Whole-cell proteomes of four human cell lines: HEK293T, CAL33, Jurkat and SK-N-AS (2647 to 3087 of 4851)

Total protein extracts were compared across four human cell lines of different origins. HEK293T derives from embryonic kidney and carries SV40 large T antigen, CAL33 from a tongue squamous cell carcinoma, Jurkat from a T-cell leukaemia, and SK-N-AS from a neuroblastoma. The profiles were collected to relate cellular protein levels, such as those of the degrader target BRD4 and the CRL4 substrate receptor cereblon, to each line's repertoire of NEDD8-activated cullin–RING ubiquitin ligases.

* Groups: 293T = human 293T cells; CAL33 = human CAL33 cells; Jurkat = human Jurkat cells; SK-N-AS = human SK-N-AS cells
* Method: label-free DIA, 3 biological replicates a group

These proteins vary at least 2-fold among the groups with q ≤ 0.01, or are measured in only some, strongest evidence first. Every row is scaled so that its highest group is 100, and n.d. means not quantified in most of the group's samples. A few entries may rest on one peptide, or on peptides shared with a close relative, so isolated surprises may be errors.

gene	protein name	293T	CAL33	Jurkat	SK-N-AS
AKR1B10	Aldo-keto reductase family 1 member B10	10	100	13	11
DNAJC13	DnaJ homolog subfamily C member 13	47	95	57	100
PPAT	Amidophosphoribosyltransferase	100	43	90	85
PLCL2	Inactive phospholipase C-like protein 2	67	42	100	9
CLCN3	H(+)/Cl(-) exchange transporter 3	33	31	55	100
STK38L	Serine/threonine-protein kinase 38-like	63	35	98	100
PIGS	GPI-anchor transamidase component PIGS	80	100	39	49
USP10	Ubiquitin carboxyl-terminal hydrolase 10	86	100	59	42
DERPC	Decreased expression in renal and prostate cancer protein	43	37	100	34
STARD13	StAR-related lipid transfer protein 13	13	100	n.d.	100
TBCE	Tubulin-specific chaperone E	99	46	77	100
AKR1A1	Aldo-keto reductase family 1 member A1	44	100	67	84
ERP44	Endoplasmic reticulum resident protein 44	57	100	42	78
NAPG	Gamma-soluble NSF attachment protein	36	62	100	74
RNF146	E3 ubiquitin-protein ligase RNF146	98	100	36	35
CACHD1	VWFA and cache domain-containing protein 1	100	26	19	19
UBE2M	NEDD8-conjugating enzyme Ubc12	100	75	41	93
ZNF330	Zinc finger protein 330	73	37	97	100
EFNA5	Ephrin-A5	11	23	n.d.	100
APBB1IP	Amyloid beta A4 precursor protein-binding family B member 1-interacting protein	12	n.d.	100	n.d.
SPPL2A	Signal peptide peptidase-like 2A	35	100	55	68
PALM2AKAP2	PALM2-AKAP2 fusion protein	25	10	100	68
KNL1	Outer kinetochore KNL1 complex subunit KNL1	65	44	100	38
CHAC2	Glutathione-specific gamma-glutamylcyclotransferase 2	100	36	95	45
CCDC28A	Coiled-coil domain-containing protein 28A	100	26	18	15
LRP11	Low-density lipoprotein receptor-related protein 11	39	100	34	20
LUC7L	Putative RNA-binding protein Luc7-like 1	90	46	100	67
USP4	Ubiquitin carboxyl-terminal hydrolase 4	36	32	100	60
LGALSL	Galectin-related protein	100	99	34	37
UBA3	NEDD8-activating enzyme E1 catalytic subunit	79	45	45	100
AMPD2	AMP deaminase 2	44	39	70	100
DPP7	Dipeptidyl peptidase 2	n.d.	100	61	16
ZNF711	Zinc finger protein 711	100	n.d.	70	16
FAM118A	Protein FAM118A	38	74	100	20
CAPN3	Calpain-3	100	21	55	62
PLEKHJ1	Pleckstrin homology domain-containing family J member 1	22	33	n.d.	100
JPH1	Junctophilin-1	100	19	60	26
BCAR1	Breast cancer anti-estrogen resistance protein 1	26	100	13	32
ADSL	Adenylosuccinate lyase	91	44	100	49
TOMM34	Mitochondrial import receptor subunit TOM34	60	100	43	37
GHDC	GH3 domain-containing protein	100	74	23	85
CNPY3	Protein canopy homolog 3	42	53	100	71
CLIP1	CAP-Gly domain-containing linker protein 1	44	100	40	70
PRCC	Proline-rich protein PRCC	93	70	39	100
EHD1	EH domain-containing protein 1	43	100	59	86
ACOT8	Acyl-coenzyme A thioesterase 8	38	100	99	50
TRAPPC8	Trafficking protein particle complex subunit 8	100	39	64	59
SAP30	Histone deacetylase complex subunit SAP30	66	39	100	69
COX7A2L	Cytochrome c oxidase subunit 7A2-like, mitochondrial	67	100	27	43
XRCC6	X-ray repair cross-complementing protein 6	63	61	100	46
CD99	CD99 antigen	29	38	100	95
PAG1	Phosphoprotein associated with glycosphingolipid-enriched microdomains 1	100	24	81	49
MBP	Myelin basic protein	n.d.	100	19	n.d.
CNOT8	CCR4-NOT transcription complex subunit 8	100	73	58	28
ZWINT	Outer kinetochore KNL1 complex subunit ZWINT	100	33	57	35
ZCCHC10	Zinc finger CCHC domain-containing protein 10	40	32	100	33
TSC22D2	TSC22 domain family protein 2	100	95	33	88
TRMT1	tRNA (guanine(26)-N(2))-dimethyltransferase	85	100	43	79
IFRD1	Interferon-related developmental regulator 1	60	100	21	38
DVL3	Segment polarity protein dishevelled homolog DVL-3	31	100	33	38
CCDC124	Coiled-coil domain-containing protein 124	100	36	64	64
BRMS1L	Breast cancer metastasis-suppressor 1-like protein	100	74	25	39
PLAUR	Urokinase plasminogen activator surface receptor	14	100	17	66
NFS1	Cysteine desulfurase	46	100	45	58
LRRC8D	Volume-regulated anion channel subunit LRRC8D	21	100	43	59
ST13	Hsc70-interacting protein	90	100	62	38
RBMXL1	RNA binding motif protein, X-linked-like-1	40	45	43	100
MCAM	Cell surface glycoprotein MUC18	29	100	n.d.	28
ARID1A	AT-rich interactive domain-containing protein 1A	43	56	100	68
PTGR3	Prostaglandin reductase 3	45	30	44	100
NME4	Nucleoside diphosphate kinase, mitochondrial	97	33	59	100
DNAJB14	DnaJ homolog subfamily B member 14	34	67	100	75
TFAP2A	Transcription factor AP-2-alpha	37	100	25	17
ST3GAL1	CMP-N-acetylneuraminate-beta-galactosamide-alpha-2,3-sialyltransferase 1	31	15	19	100
FTSJ1	tRNA (cytidine(32)/guanosine(34)-2'-O)-methyltransferase	100	50	40	94
PDHB	Pyruvate dehydrogenase E1 component subunit beta, mitochondrial	100	34	47	48
EPB41L2	Band 4.1-like protein 2	100	28	41	24
YTHDC2	3'-5' RNA helicase YTHDC2	100	65	38	47
ZAP70	Tyrosine-protein kinase ZAP-70	38	27	100	28
CCDC85C	Coiled-coil domain-containing protein 85C	100	58	29	39
CLK2	Dual specificity protein kinase CLK2	100	26	59	65
RALY	RNA-binding protein Raly	34	100	92	66
RAB9A	Ras-related protein Rab-9A	100	55	43	65
MRPL4	Large ribosomal subunit protein uL4m	94	100	41	67
ARFGAP3	ADP-ribosylation factor GTPase-activating protein 3	54	56	100	34
GAN	Gigaxonin	86	100	84	35
HMBOX1	Homeobox-containing protein 1	37	16	100	92
NUDT2	Bis(5'-nucleosyl)-tetraphosphatase [asymmetrical]	48	63	100	38
HEMK2	Methyltransferase HEMK2	59	38	39	100
PTPRA	Receptor-type tyrosine-protein phosphatase alpha	47	85	100	31
CXorf38	Uncharacterized protein CXorf38	68	37	100	73
LHPP	Phospholysine phosphohistidine inorganic pyrophosphate phosphatase	37	67	100	27
CPNE8	Copine-8	41	52	22	100
DECR2	Peroxisomal 2,4-dienoyl-CoA reductase [(3E)-enoyl-CoA-producing]	46	40	100	38
TBRG4	FAST kinase domain-containing protein 4	40	100	49	70
ABCF2	ATP-binding cassette sub-family F member 2	100	47	53	83
SLC25A11	Mitochondrial 2-oxoglutarate/malate carrier protein	80	77	100	34
TMEM201	Transmembrane protein 201	59	100	53	38
SNX30	Sorting nexin-30	100	71	30	36
KPNA6	Importin subunit alpha-7	89	100	41	78
MINDY3	Ubiquitin carboxyl-terminal hydrolase MINDY-3	100	42	28	71
SLC25A44	Solute carrier family 25 member 44	31	39	27	100
EPHA2	Ephrin type-A receptor 2	18	78	30	100
DOCK6	Dedicator of cytokinesis protein 6	39	100	25	55
RRM2	Ribonucleoside-diphosphate reductase subunit M2	61	71	100	39
GPSM2	G-protein-signaling modulator 2	28	100	20	30
NUFIP2	FMR1-interacting protein NUFIP2	76	100	71	43
CALCOCO1	Calcium-binding and coiled-coil domain-containing protein 1	91	27	64	100
CERS4	Ceramide synthase 4	15	100	26	n.d.
FAM76A	Protein FAM76A	100	36	78	34
GPATCH3	G patch domain-containing protein 3	46	28	100	60
DDX17	Probable ATP-dependent RNA helicase DDX17	100	71	94	44
KIF11	Kinesin-like protein KIF11	100	55	93	44
PPP2R5E	Serine/threonine-protein phosphatase 2A 56 kDa regulatory subunit epsilon isoform	40	100	81	89
MRPL2	Large ribosomal subunit protein uL2m	77	100	36	67
ARAP2	Arf-GAP with Rho-GAP domain, ANK repeat and PH domain-containing protein 2	59	72	10	100
EEF1A2	Elongation factor 1-alpha 2	33	100	11	65
SREBF2	Sterol regulatory element-binding protein 2	31	40	100	31
SPR	Sepiapterin reductase	48	100	39	61
SIX2	Homeobox protein SIX2	100	14	35	18
RFC5	Replication factor C subunit 5	65	47	100	40
KLF3	Krueppel-like factor 3	45	100	19	27
MIER1	Mesoderm induction early response protein 1	100	42	85	82
MCMBP	Mini-chromosome maintenance complex-binding protein	100	63	46	43
RAB43	Ras-related protein Rab-43	25	100	65	72
CEBPZ	CCAAT/enhancer-binding protein zeta	75	60	43	100
GNS	N-acetylglucosamine-6-sulfatase	42	46	43	100
FANCG	Fanconi anemia group G protein	85	100	82	25
NOL9	Polynucleotide 5'-hydroxyl-kinase NOL9	100	54	56	42
MAP3K4	Mitogen-activated protein kinase kinase kinase 4	75	100	83	32
CD1A	T-cell surface glycoprotein CD1a	n.d.	11	100	35
PDIA3	Protein disulfide-isomerase A3	45	76	47	100
FBXO5	F-box only protein 5	100	23	65	34
RPAP1	RNA polymerase II-associated protein 1	42	42	48	100
EXD2	Exonuclease 3'-5' domain-containing protein 2	91	61	35	100
SLC44A1	Choline transporter-like protein 1	34	88	100	69
KANSL3	KAT8 regulatory NSL complex subunit 3	44	31	100	48
CDC42EP3	Cdc42 effector protein 3	26	33	40	100
DAPP1	Dual adapter for phosphotyrosine and 3-phosphotyrosine and 3-phosphoinositide	n.d.	100	13	n.d.
ASCC2	Activating signal cointegrator 1 complex subunit 2	81	100	42	80
TEX10	Testis-expressed protein 10	100	99	42	77
CRBN	Protein cereblon	84	29	100	36
DUT	Deoxyuridine 5'-triphosphate nucleotidohydrolase, mitochondrial	44	55	100	76
EMB	Embigin	31	61	100	n.d.
CREBBP	CREB-binding protein	96	100	36	58
MYBBP1A	Myb-binding protein 1A	100	80	75	44
ITM2C	Integral membrane protein 2C	28	36	53	100
THOC2	THO complex subunit 2	74	47	100	54
TSEN34	tRNA-splicing endonuclease subunit Sen34	69	100	41	69
SRCAP	Helicase SRCAP	100	46	35	51
TMEM259	Membralin	58	100	35	43
TOGARAM1	TOG array regulator of axonemal microtubules protein 1	n.d.	12	n.d.	100
GOLGA3	Golgin subfamily A member 3	44	60	65	100
GPATCH4	G patch domain-containing protein 4	100	37	50	79
PICK1	PRKCA-binding protein	100	18	21	18
RRP1B	Ribosomal RNA processing protein 1 homolog B	100	40	69	49
PSPH	Phosphoserine phosphatase	59	100	79	38
TSC22D1	TSC22 domain family protein 1	78	78	28	100
SMARCC1	SWI/SNF complex subunit SMARCC1	61	42	100	44
GSTCD	Glutathione S-transferase C-terminal domain-containing protein	43	55	35	100
APOBEC3F	DNA dC->dU-editing enzyme APOBEC-3F	22	100	44	21
TMCO1	Calcium load-activated calcium channel	38	100	43	54
MAN2B1	Lysosomal alpha-mannosidase	41	57	51	100
MELK	Maternal embryonic leucine zipper kinase	63	100	68	32
NUDCD1	NudC domain-containing protein 1	44	80	86	100
POLA2	DNA polymerase alpha subunit B	100	51	71	35
C1orf52	UPF0690 protein C1orf52	100	47	73	39
CERT1	Ceramide transfer protein	49	65	100	41
TMEM160	Transmembrane protein 160	83	42	100	39
TOR4A	Torsin-4A	52	100	13	16
ATPAF1	ATP synthase mitochondrial F1 complex assembly factor 1	100	64	56	40
PDE6D	Retinal rod rhodopsin-sensitive cGMP 3',5'-cyclic phosphodiesterase subunit delta	53	47	100	52
GRN	Progranulin	57	93	35	100
RO60	RNA-binding protein RO60	89	46	45	100
FUCA2	Plasma alpha-L-fucosidase	100	26	n.d.	41
MTFR1L	Mitochondrial fission regulator 1-like	100	33	100	77
ESYT1	Extended synaptotagmin-1	45	100	72	83
MFSD10	Major facilitator superfamily domain-containing protein 10	26	75	31	100
CEBPZOS	Protein CEBPZOS	100	55	15	55
PLAA	Phospholipase A-2-activating protein	45	76	88	100
SYNPO	Synaptopodin	60	72	23	100
CTSV	Cathepsin L2	25	100	61	20
GOPC	Golgi-associated PDZ and coiled-coil motif-containing protein	87	100	84	41
FAF2	FAS-associated factor 2	95	100	45	100
POLE4	DNA polymerase epsilon subunit 4	100	64	33	42
PMM2	Phosphomannomutase 2	39	100	42	70
IMPA1	Inositol monophosphatase 1	54	38	100	75
MTUS1	Microtubule-associated tumor suppressor 1	14	100	n.d.	49
TSC22D4	TSC22 domain family protein 4	35	48	49	100
PIK3R2	Phosphatidylinositol 3-kinase regulatory subunit beta	65	100	31	37
LAMP1	Lysosome-associated membrane glycoprotein 1	36	100	41	95
DCAF6	DDB1- and CUL4-associated factor 6	84	100	37	35
POLR3G	DNA-directed RNA polymerase III subunit RPC7	100	28	54	27
MKKS	Alternative protein MKKS	32	100	26	43
CBX8	Chromobox protein homolog 8	65	37	72	100
MRPL47	Large ribosomal subunit protein uL29m	65	100	44	79
KATNA1	Katanin p60 ATPase-containing subunit A1	64	40	100	35
DONSON	Protein downstream neighbor of Son	100	40	50	27
RASSF2	Ras association domain-containing protein 2	18	n.d.	100	16
ALDH1A3	Retinaldehyde dehydrogenase 3	24	100	12	11
LLGL2	LLGL scribble cell polarity complex component 2	31	100	35	27
ZNF444	Zinc finger protein 444	100	17	59	46
CDC25C	M-phase inducer phosphatase 3	100	41	59	33
PGM1	Phosphoglucomutase-1	100	87	82	46
RNPS1	RNA-binding protein with serine-rich domain 1	99	33	100	69
GPR107	Protein GPR107	39	100	36	99
C15orf39	Uncharacterized protein C15orf39	100	35	46	31
PEX3	Peroxisomal biogenesis factor 3	80	82	100	37
MTG2	Mitochondrial ribosome-associated GTPase 2	31	100	19	44
TSPAN14	Tetraspanin-14	17	91	100	35
MRPL10	Large ribosomal subunit protein uL10m	77	55	40	100
SELENOS	Selenoprotein S	71	100	26	98
NDUFAF4	NADH dehydrogenase [ubiquinone] 1 alpha subcomplex assembly factor 4	100	44	52	90
NCKIPSD	NCK-interacting protein with SH3 domain	100	32	87	32
UBE2E1	Ubiquitin-conjugating enzyme E2 E1	100	59	28	38
CCT3	T-complex protein 1 subunit gamma	87	75	100	46
RASAL3	RAS protein activator like-3	15	15	100	14
KLHDC10	Kelch domain-containing protein 10	56	100	33	93
RALA	Ras-related protein Ral-A	36	100	44	77
COPG2	Coatomer subunit gamma-2	85	45	75	100
MRPL38	Large ribosomal subunit protein mL38	81	100	39	73
NHLRC2	NHL repeat-containing protein 2	90	60	45	100
M6PR	Cation-dependent mannose-6-phosphate receptor	40	49	67	100
PITPNM3	Membrane-associated phosphatidylinositol transfer protein 3	13	100	n.d.	52
GGA3	ADP-ribosylation factor-binding protein GGA3	69	38	57	100
CAVIN2	Caveolae-associated protein 2	n.d.	100	n.d.	19
NR2C2	Nuclear receptor subfamily 2 group C member 2	35	36	100	41
UBA1	Ubiquitin-like modifier-activating enzyme 1	100	42	88	52
SECISBP2	Selenocysteine insertion sequence-binding protein 2	100	32	65	40
GM2A	Ganglioside GM2 activator	100	64	40	50
ZNF217	Zinc finger protein 217	30	84	100	49
SALL2	Sal-like protein 2	100	n.d.	29	30
NDOR1	NADPH-dependent diflavin oxidoreductase 1	36	100	30	81
DTX3	Probable E3 ubiquitin-protein ligase DTX3	n.d.	24	n.d.	100
APIP	Methylthioribulose-1-phosphate dehydratase	47	37	100	66
TRMT10A	tRNA methyltransferase 10 homolog A	100	64	61	35
PUM3	Pumilio homolog 3	45	100	72	58
PON2	Serum paraoxonase/arylesterase 2	65	48	20	100
APBB2	Amyloid beta precursor protein binding family B member 2	21	64	100	60
VAMP2	Vesicle-associated membrane protein 2	57	61	100	25
ATXN10	Ataxin-10	79	63	100	43
OGFOD3	2-oxoglutarate and iron-dependent oxygenase domain-containing protein 3	33	47	42	100
NRM	Nurim	33	46	100	88
SEC62	Translocation protein SEC62	57	100	32	81
PMF1	Polyamine-modulated factor 1	100	56	93	38
FAM117B	Protein FAM117B	65	29	100	52
SEPTIN2	Septin-2	46	60	47	100
GON7	EKC/KEOPS complex subunit GON7	59	37	100	64
MYO7B	Unconventional myosin-VIIb	10	36	100	11
RBM23	Probable RNA-binding protein 23	100	50	54	28
CMYA5	Cardiomyopathy-associated protein 5	55	100	52	32
IFT74	Intraflagellar transport protein 74 homolog	100	63	13	53
MRPL23	Large ribosomal subunit protein uL23m	67	100	40	77
TWNK	Twinkle mtDNA helicase	100	35	47	96
NME2P1	Putative nucleoside diphosphate kinase	67	45	31	100
RWDD1	RWD domain-containing protein 1	100	83	99	34
CDCA8	Borealin	76	49	100	37
CAPZA1	F-actin-capping protein subunit alpha-1	46	79	100	90
CAT	Catalase	45	65	83	100
VSIR	V-type immunoglobulin domain-containing suppressor of T-cell activation	n.d.	100	13	n.d.
VAT1L	Synaptic vesicle membrane protein VAT-1 homolog-like	n.d.	14	10	100
MSL2	E3 ubiquitin-protein ligase MSL2	20	54	100	25
RBSN	Rabenosyn-5	100	26	33	57
VPS37B	Vacuolar protein sorting-associated protein 37B	34	39	100	93
ACAD9	Complex I assembly factor ACAD9, mitochondrial	43	100	85	51
SNX12	Sorting nexin-12	100	73	43	68
PRDM8	PR domain zinc finger protein 8	n.d.	n.d.	21	100
TMEM205	Transmembrane protein 205	58	42	66	100
IL17RA	Interleukin-17 receptor A	100	54	49	25
EXT2	Exostosin-2	56	53	27	100
RAD18	E3 ubiquitin-protein ligase RAD18	89	48	100	36
HM13	Signal peptide peptidase	56	76	39	100
ARHGAP27	Rho GTPase-activating protein 27	12	64	100	n.d.
EDARADD	Ectodysplasin-A receptor-associated adapter protein	28	100	n.d.	n.d.
PXK	PX domain-containing protein kinase-like protein	36	24	100	19
BABAM1	BRISC and BRCA1-A complex member 1	52	42	68	100
CASP6	Caspase-6	46	42	88	100
NSRP1	Nuclear speckle splicing regulatory protein 1	96	89	100	38
LENG1	Leukocyte receptor cluster member 1	64	37	100	53
HTRA2	Serine protease HTRA2, mitochondrial	60	48	38	100
ILVBL	2-hydroxyacyl-CoA lyase 2	49	85	46	100
CIAO2A	Cytosolic iron-sulfur assembly component 2A	34	100	72	97
GEMIN5	Gem-associated protein 5	100	81	45	96
COLGALT1	Procollagen galactosyltransferase 1	58	100	42	75
FN1	Fibronectin	30	73	16	100
CALR	Calreticulin	43	52	83	100
GATA2	Endothelial transcription factor GATA-2	15	n.d.	n.d.	100
FOXP4	Forkhead box protein P4	87	100	93	22
ABHD5	1-acylglycerol-3-phosphate O-acyltransferase ABHD5	37	32	80	100
RPS6KB1	Ribosomal protein S6 kinase beta-1	100	39	70	84
CMTR1	Cap-specific mRNA (nucleoside-2'-O-)-methyltransferase 1	100	43	50	53
SOX4	Transcription factor SOX-4	33	23	100	40
CEP43	Centrosomal protein 43	97	100	90	34
MARK2	Non-specific serine/threonine protein kinase	84	100	44	57
ARMT1	Damage-control phosphatase ARMT1	100	68	76	34
TRIM33	E3 ubiquitin-protein ligase TRIM33	95	75	100	47
ADO	2-aminoethanethiol dioxygenase	88	44	69	100
SC5D	Lathosterol oxidase	100	79	30	31
GMPPB	Mannose-1-phosphate guanylyltransferase catalytic subunit beta	100	54	94	43
UQCC6	Ubiquinol-cytochrome c reductase complex assembly factor 6	75	23	100	26
TSPAN13	Tetraspanin-13	44	100	29	67
PINX1	PIN2/TERF1-interacting telomerase inhibitor 1	68	31	100	47
ACO2	Aconitate hydratase, mitochondrial	46	100	61	44
COG3	Conserved oligomeric Golgi complex subunit 3	47	68	42	100
GUCY1A1	Guanylate cyclase soluble subunit alpha-1	17	n.d.	70	100
A0A1W2PNV4	Actin-related protein 2/3 complex subunit 1A	40	72	100	76
L3MBTL3	Lethal(3)malignant brain tumor-like protein 3	100	72	94	33
HSD17B8	(3R)-3-hydroxyacyl-CoA dehydrogenase	38	100	82	55
COX20	Cytochrome c oxidase assembly protein COX20, mitochondrial	39	100	56	84
PHF8	Histone lysine demethylase PHF8	100	63	61	33
PJA1	E3 ubiquitin-protein ligase Praja-1	100	29	58	33
IRAK1	Interleukin-1 receptor-associated kinase 1	100	62	36	69
RUSC1	AP-4 complex accessory subunit RUSC1	100	100	25	64
UBA6	Ubiquitin-like modifier-activating enzyme 6	48	100	55	89
DERL1	Derlin-1	32	100	61	78
NSFL1C	NSFL1 cofactor p47	42	100	52	51
NADSYN1	Glutamine-dependent NAD(+) synthetase	41	66	100	49
RAD54L	DNA repair and recombination protein RAD54-like	36	n.d.	100	16
CBX1	Chromobox protein homolog 1	92	41	68	100
UBASH3B	Ubiquitin-associated and SH3 domain-containing protein B	32	88	100	34
OBSL1	Obscurin-like protein 1	100	53	n.d.	38
LRSAM1	E3 ubiquitin-protein ligase LRSAM1	37	100	74	71
HMGCR	3-hydroxy-3-methylglutaryl-coenzyme A reductase	42	100	32	36
METTL9	Protein-L-histidine N-pros-methyltransferase	40	57	44	100
SLTM	SAFB-like transcription modulator	42	73	100	76
DDC	Aromatic-L-amino-acid decarboxylase	22	24	34	100
XRCC5	X-ray repair cross-complementing protein 5	60	55	100	44
TPM3	Tropomyosin alpha-3 chain	34	63	56	100
LRP8	Low-density lipoprotein receptor-related protein 8	42	55	100	59
NARS2	Asparaginyl-tRNA synthetase	72	49	100	37
STXBP4	Syntaxin-binding protein 4	100	38	29	83
UBE2Q1	Ubiquitin-conjugating enzyme E2 Q1	80	50	46	100
SKP2	S-phase kinase-associated protein 2	83	40	100	81
SFXN2	Sideroflexin-2	78	28	61	100
ASB9	Ankyrin repeat and SOCS box protein 9	n.d.	19	n.d.	100
OSBPL8	Oxysterol-binding protein-related protein 8	47	51	100	76
TTLL12	Tubulin--tyrosine ligase-like protein 12	57	100	57	41
SLC12A2	Solute carrier family 12 member 2	67	100	56	43
KRAS	GTPase KRas	43	79	91	100
SLC5A6	Sodium-dependent multivitamin transporter	100	43	37	55
MRM3	rRNA methyltransferase 3, mitochondrial	100	67	61	42
PDCD10	Programmed cell death protein 10	42	100	56	79
TRIM32	E3 ubiquitin-protein ligase TRIM32	34	56	60	100
LARP7	La-related protein 7	84	61	40	100
FOXJ2	Forkhead box protein J2	33	100	37	25
CTNNBIP1	Beta-catenin-interacting protein 1	20	100	30	20
HPS6	BLOC-2 complex member HPS6	56	100	37	74
SOX2	Transcription factor SOX-2	12	100	20	n.d.
SEC63	Translocation protein SEC63 homolog	81	100	44	91
GDI1	Rab GDP dissociation inhibitor alpha	78	41	68	100
IBTK	Inhibitor of Bruton tyrosine kinase	40	27	48	100
GLI2	Zinc finger protein GLI2	14	n.d.	n.d.	100
DNTTIP1	Deoxynucleotidyltransferase terminal-interacting protein 1	34	100	53	34
NEU3	Sialidase-3	46	27	100	19
B3GALT6	Beta-1,3-galactosyltransferase 6	89	43	33	100
WASHC5	WASH complex subunit 5	49	51	44	100
SCAF8	SR-related and CTD-associated factor 8	100	74	50	41
BZW2	eIF5-mimic protein 1	42	86	50	100
COQ5	2-methoxy-6-polyprenyl-1,4-benzoquinol methylase, mitochondrial	98	100	40	100
SH3GLB2	Endophilin-B2	59	100	66	40
IMPDH1	Inosine-5'-monophosphate dehydrogenase 1	75	65	43	100
DESI1	Desumoylating isopeptidase 1	80	100	53	23
HIBADH	3-hydroxyisobutyrate dehydrogenase, mitochondrial	51	100	42	85
NDUFAF7	Protein arginine methyltransferase NDUFAF7, mitochondrial	100	84	39	98
MPC2	Mitochondrial pyruvate carrier 2	59	42	100	27
PSEN2	Presenilin-2	100	33	n.d.	70
ZMYND11	Zinc finger MYND domain-containing protein 11	35	100	80	80
AMER1	APC membrane recruitment protein 1	100	15	15	11
ENKD1	Enkurin domain-containing protein 1	57	18	70	100
GOLGB1	Golgin subfamily B member 1	66	100	46	73
IARS2	Isoleucine--tRNA ligase, mitochondrial	56	54	46	100
FBXO39	F-box only protein 39	27	41	46	100
ZFAND5	AN1-type zinc finger protein 5	48	100	39	34
PDCD6IP	Programmed cell death 6-interacting protein	100	65	84	41
CDC34	Ubiquitin-conjugating enzyme E2 R1	100	58	47	32
CYFIP2	Cytoplasmic FMR1-interacting protein 2	20	36	100	21
DDX50	ATP-dependent RNA helicase DDX50	82	46	100	69
GDE1	Glycerophosphodiester phosphodiesterase 1	93	100	82	26
ERF	ETS domain-containing transcription factor ERF	43	64	36	100
PGRMC2	Membrane-associated progesterone receptor component 2	59	51	36	100
TASOR	Protein TASOR	97	42	100	51
SKIC3	Superkiller complex protein 3	70	59	45	100
IFIH1	Interferon-induced helicase C domain-containing protein 1	14	100	29	27
PI4KB	Phosphatidylinositol 4-kinase beta	100	44	39	61
PGM2	Phosphopentomutase	45	80	100	51
OSGEPL1	tRNA N6-adenosine threonylcarbamoyltransferase, mitochondrial	44	43	34	100
RNMT	mRNA cap guanine-N(7) methyltransferase	35	47	79	100
BCKDK	Branched-chain alpha-ketoacid dehydrogenase kinase	84	67	39	100
MTHFD2L	Bifunctional methylenetetrahydrofolate dehydrogenase/cyclohydrolase 2, mitochondrial	26	25	100	34
RHOT2	Mitochondrial Rho GTPase 2	54	91	45	100
BROX	BRO1 domain-containing protein BROX	68	58	37	100
KIAA0319L	Dyslexia-associated protein KIAA0319-like protein	78	68	25	100
THOC1	THO complex subunit 1	50	48	100	57
ABCB10	ATP-binding cassette sub-family B member 10, mitochondrial	51	34	100	46
DVL2	Segment polarity protein dishevelled homolog DVL-2	86	100	86	40
CFDP1	Craniofacial development protein 1	100	41	96	94
GORAB	RAB6-interacting golgin	58	24	29	100
CBX4	E3 SUMO-protein ligase CBX4	61	67	100	40
ADA2	Adenosine deaminase 2	18	14	100	29
FMNL3	Formin-like protein 3	20	12	n.d.	100
ARL2BP	ADP-ribosylation factor-like protein 2-binding protein	73	100	92	40
ALDH2	Aldehyde dehydrogenase, mitochondrial	100	81	18	52
CUL4B	Cullin 4B, isoform CRA_e	100	57	63	43
ZNF384	Zinc finger protein 384	43	37	100	53
H2AC21	Histone H2A type 2-B	52	32	100	43
RIC8A	Chaperone Ric-8A	41	71	46	100
UST	Uronyl 2-sulfotransferase	100	21	92	n.d.
CTCF	Transcriptional repressor CTCF	50	40	100	42
HAUS7	HAUS augmin-like complex subunit 7	100	33	80	55
MTPN	Myotrophin	49	38	68	100
FBXO44	F-box only protein 44	100	89	73	17
CABIN1	Calcineurin-binding protein cabin-1	63	33	100	29
GRK3	G protein-coupled receptor kinase 3	19	94	100	18
CALB2	Calretinin	45	100	28	20
KCTD7	BTB/POZ domain-containing protein KCTD7	98	25	43	100
POGLUT1	Protein O-glucosyltransferase 1	39	59	89	100
ARFIP2	Arfaptin-2	76	85	43	100
YWHAG	14-3-3 protein gamma	44	94	72	100
PTPMT1	Phosphatidylglycerophosphatase and protein-tyrosine phosphatase 1	76	100	30	94
CORO1C	Coronin-1C	49	100	50	93
ORC1	Origin recognition complex subunit 1	35	100	38	31
CLEC11A	C-type lectin domain family 11 member A	18	25	100	64
CHST14	Carbohydrate sulfotransferase 14	43	65	34	100
DOCK7	Dedicator of cytokinesis protein 7	85	69	45	100
CDK5RAP1	Mitochondrial tRNA methylthiotransferase CDK5RAP1	100	82	30	66
C18orf32	UPF0729 protein C18orf32	35	39	100	94
CAPN7	Calpain-7	80	30	100	42
TMCC3	Transmembrane and coiled-coil domain protein 3	20	100	n.d.	n.d.
JAKMIP1	Janus kinase and microtubule-interacting protein 1	21	36	100	n.d.
MRPL3	Large ribosomal subunit protein uL3m	78	100	43	65
PITRM1	Presequence protease, mitochondrial	100	93	66	44
MCCC2	Methylcrotonoyl-CoA carboxylase beta chain, mitochondrial	100	100	43	91
CARD19	Caspase recruitment domain-containing protein 19	30	100	44	85
LYSMD1	LysM and putative peptidoglycan-binding domain-containing protein 1	100	34	54	81
LSM4	U6 snRNA-associated Sm-like protein LSm4	58	59	100	44
RAB24	Ras-related protein Rab-24	100	33	66	97
COG2	Conserved oligomeric Golgi complex subunit 2	62	72	44	100
EEF1AKMT1	EEF1A lysine methyltransferase 1	60	22	100	76
RABGAP1	Rab GTPase-activating protein 1	42	100	56	70
CARS1	Cysteine--tRNA ligase, cytoplasmic	46	79	100	75
MRPL44	Large ribosomal subunit protein mL44	85	100	44	75